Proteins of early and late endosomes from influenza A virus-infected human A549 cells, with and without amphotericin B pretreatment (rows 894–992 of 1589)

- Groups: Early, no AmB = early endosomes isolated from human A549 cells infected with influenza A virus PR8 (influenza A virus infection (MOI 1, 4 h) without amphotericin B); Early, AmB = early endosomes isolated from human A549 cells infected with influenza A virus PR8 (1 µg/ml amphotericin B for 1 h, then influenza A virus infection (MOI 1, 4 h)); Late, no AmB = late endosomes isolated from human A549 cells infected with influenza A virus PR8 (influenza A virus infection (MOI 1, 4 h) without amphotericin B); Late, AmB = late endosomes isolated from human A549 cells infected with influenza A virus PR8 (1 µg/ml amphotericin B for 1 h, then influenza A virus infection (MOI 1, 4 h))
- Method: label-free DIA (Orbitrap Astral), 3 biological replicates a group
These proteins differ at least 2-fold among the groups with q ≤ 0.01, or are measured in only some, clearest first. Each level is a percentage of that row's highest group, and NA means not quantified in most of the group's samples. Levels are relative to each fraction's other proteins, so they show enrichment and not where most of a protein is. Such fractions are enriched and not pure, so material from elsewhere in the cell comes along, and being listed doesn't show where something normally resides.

Symbol	Accession	Name	Early, no AmB	Early, AmB	Late, no AmB	Late, AmB
TMEM184B	Q9Y519	Transmembrane protein 184B	35	37	90	100
SORBS1	Q9BX66	Sorbin and SH3 domain-containing protein 1	100	92	47	26
STXBP1	P61764	Syntaxin-binding protein 1	44	44	98	100
USP32	Q8NFA0	Ubiquitin carboxyl-terminal hydrolase 32	46	43	100	76
COL4A2	P08572	Collagen alpha-2(IV) chain	100	97	42	40
KERA	O60938	Keratocan	37	36	81	100
PKP3	Q9Y446	Plakophilin-3	100	96	47	49
SERPINB8	P50452	Serpin B8	37	35	88	100
EHBP1	Q8NDI1	EH domain-binding protein 1	100	94	49	49
PCDHB5	Q9Y5E4	Protocadherin beta-5	92	100	39	49
KIF14	Q15058	Kinesin-like protein KIF14	100	88	48	48
FAM25A/FAM25C/FAM25G	B3EWG3	Protein FAM25A	29	31	100	80
ECM1	Q16610	Extracellular matrix protein 1	45	31	100	78
TMOD3	Q9NYL9	Tropomodulin-3	100	95	45	52
FKBP15	Q5T1M5	FK506-binding protein 15	100	73	73	44
RIC8B	Q9NVN3	Chaperone Ric-8B	31	33	58	100
MDH2	P40926	Malate dehydrogenase, mitochondrial	47	50	88	100
STIM1	Q13586	Stromal interaction molecule 1	100	69	53	39
GGCT	O75223	Gamma-glutamylcyclotransferase	39	37	90	100
RABEPK	Q7Z6M1	Rab9 effector protein with kelch motifs	40	48	100	95
GPI	P06744	Glucose-6-phosphate isomerase	36	51	57	100
RAB10	P61026	Ras-related protein Rab-10	50	42	94	100
HOMER3	Q9NSC5	Homer protein homolog 3	100	98	40	65
RER1	O15258	Protein RER1	100	80	42	43
KTN1	Q86UP2	Kinectin	100	68	51	40
ADGRG1	Q9Y653	Adhesion G-protein coupled receptor G1	100	92	52	39
IGL@	Q8N355	IGL@ protein	22	26	100	79
PLEKHM3	Q6ZWE6	Pleckstrin homology domain-containing family M member 3	41	30	89	100
RAB38	P57729	Ras-related protein Rab-38	42	30	58	100
ALDH2	P05091	Aldehyde dehydrogenase, mitochondrial	40	46	82	100
NAA60	Q9H7X0	N-alpha-acetyltransferase 60	100	89	46	25
AKT1S1	Q96B36	Proline-rich AKT1 substrate 1	42	39	100	78
DDX27	Q96GQ7	Probable ATP-dependent RNA helicase DDX27	100	78	63	44
SYTL4	Q96C24	Synaptotagmin-like protein 4	46	40	95	100
CYB5R1	Q9UHQ9	NADH-cytochrome b5 reductase 1	100	70	60	41
FAH	P16930	Fumarylacetoacetase	43	38	72	100
AP2A2	O94973	AP-2 complex subunit alpha-2	100	97	46	52
MTFP1	Q9UDX5	Mitochondrial fission process protein 1	40	28	100	65
MICB	Q29980	MHC class I polypeptide-related sequence B	100	87	49	37
CHST7	Q9NS84	Carbohydrate sulfotransferase 7	100	91	26	NA
DECR2	Q9NUI1	Peroxisomal 2,4-dienoyl-CoA reductase [(3E)-enoyl-CoA-producing]	100	83	42	40
MYO10	Q9HD67	Unconventional myosin-X	100	84	48	50
PPFIBP1	Q86W92	Liprin-beta-1	100	96	46	53
ALDOC	P09972	Fructose-bisphosphate aldolase C	48	60	100	95
WDFY1	Q8IWB7	WD repeat and FYVE domain-containing protein 1	100	84	45	46
TMT1B	Q6UX53	Thiol S-methyltransferase TMT1B	57	41	100	70
ARHGEF26	Q96DR7	Rho guanine nucleotide exchange factor 26	100	84	43	36
APOD	P05090	Apolipoprotein D	24	31	92	100
GNG5	P63218	Guanine nucleotide-binding protein G(I)/G(S)/G(O) subunit gamma-5	34	28	100	99
NUDT5	Q9UKK9	ADP-sugar pyrophosphatase	47	59	100	99
PEX13	Q92968	Peroxisomal membrane protein PEX13	100	81	35	36
EXOC2	Q96KP1	Exocyst complex component 2	100	84	45	44
TPST2	O60704	Protein-tyrosine sulfotransferase 2	100	85	38	30
POMGNT1	Q8WZA1	Protein O-linked-mannose beta-1,2-N-acetylglucosaminyltransferase 1	98	100	33	35
IGFBP3	P17936	Insulin-like growth factor-binding protein 3	100	90	52	40
AZGP1	P25311	Zinc-alpha-2-glycoprotein	45	32	100	83
DDX47	Q9H0S4	Probable ATP-dependent RNA helicase DDX47	100	81	54	48
IMPA2	O14732	Inositol monophosphatase 2	41	29	100	68
CAPN2	P17655	Calpain-2 catalytic subunit	49	61	81	100
SPATA20	Q8TB22	Spermatogenesis-associated protein 20	43	37	100	93
POSTN	Q15063	Periostin	38	29	NA	100
NOP53	Q9NZM5	Ribosome biogenesis protein NOP53	100	68	75	32
ARHGAP10	A1A4S6	Rho GTPase-activating protein 10	100	75	28	33
TMEM9	Q9P0T7	Proton-transporting V-type ATPase complex assembly regulator TMEM9	45	45	100	96
CHM	P24386	Rab proteins geranylgeranyltransferase component A 1	35	48	78	100
PLEKHM2	Q8IWE5	Pleckstrin homology domain-containing family M member 2	48	44	72	100
FERMT2	Q96AC1	Fermitin family homolog 2	100	87	42	47
KLHL26	Q53HC5	Kelch-like protein 26	30	35	100	58
CLTA	P09496	Clathrin light chain A	87	100	39	55
MDC1	Q14676	Mediator of DNA damage checkpoint protein 1	41	37	100	87
AP5Z1	O43299	AP-5 complex subunit zeta-1	34	35	100	83
CKB	P12277	Creatine kinase B-type	41	59	79	100
MICALL2	Q8IY33	MICAL-like protein 2	100	87	45	28
IQSEC2	Q5JU85	IQ motif and SEC7 domain-containing protein 2	100	90	46	48
POLR1E	Q9GZS1	DNA-directed RNA polymerase I subunit RPA49	100	85	62	41
TERF2IP	Q9NYB0	Telomeric repeat-binding factor 2-interacting protein 1	44	42	100	NA
PPP6C	O00743	Serine/threonine-protein phosphatase 6 catalytic subunit	42	65	83	100
MYH10	P35580	Myosin-10	100	99	48	45
PAPPA	Q13219	Pappalysin-1	96	100	51	48
GDI2	P50395	Rab GDP dissociation inhibitor beta	41	49	90	100
CHLSN	Q9BRJ6	Protein cholesin	100	93	57	43
ATP6AP2	O75787	Renin receptor	34	31	58	100
FRMD8	Q9BZ67	FERM domain-containing protein 8	100	85	50	47
UBAP1	Q9NZ09	Ubiquitin-associated protein 1	37	58	91	100
HSPG2	P98160	Basement membrane-specific heparan sulfate proteoglycan core protein	87	100	50	46
FMNL3	Q8IVF7	Formin-like protein 3	100	64	40	34
GOLGA3	Q08378	Golgin subfamily A member 3	86	100	50	43
DDX5	P17844	Probable ATP-dependent RNA helicase DDX5	100	96	53	40
NHSL2	Q5HYW2	NHS-like protein 2	100	84	40	44
FAM20C	Q8IXL6	Extracellular serine/threonine protein kinase FAM20C	100	71	61	31
TBC1D30	Q9Y2I9	TBC1 domain family member 30	35	41	100	63
PPP1CA	P62136	Serine/threonine-protein phosphatase PP1-alpha catalytic subunit	100	90	51	47
SNX4	O95219	Sorting nexin-4	100	70	54	43
WWOX	Q9NZC7	WW domain-containing oxidoreductase	100	99	44	44
SCO2	O43819	Protein SCO2 homolog, mitochondrial	45	37	100	66
DIMT1	Q9UNQ2	Dimethyladenosine transferase	100	78	44	39
FAM3C	Q92520	Protein FAM3C	100	92	48	37
CAV1	Q03135	Caveolin-1	49	63	39	100
CHPT1	Q8WUD6	Cholinephosphotransferase 1	100	84	56	42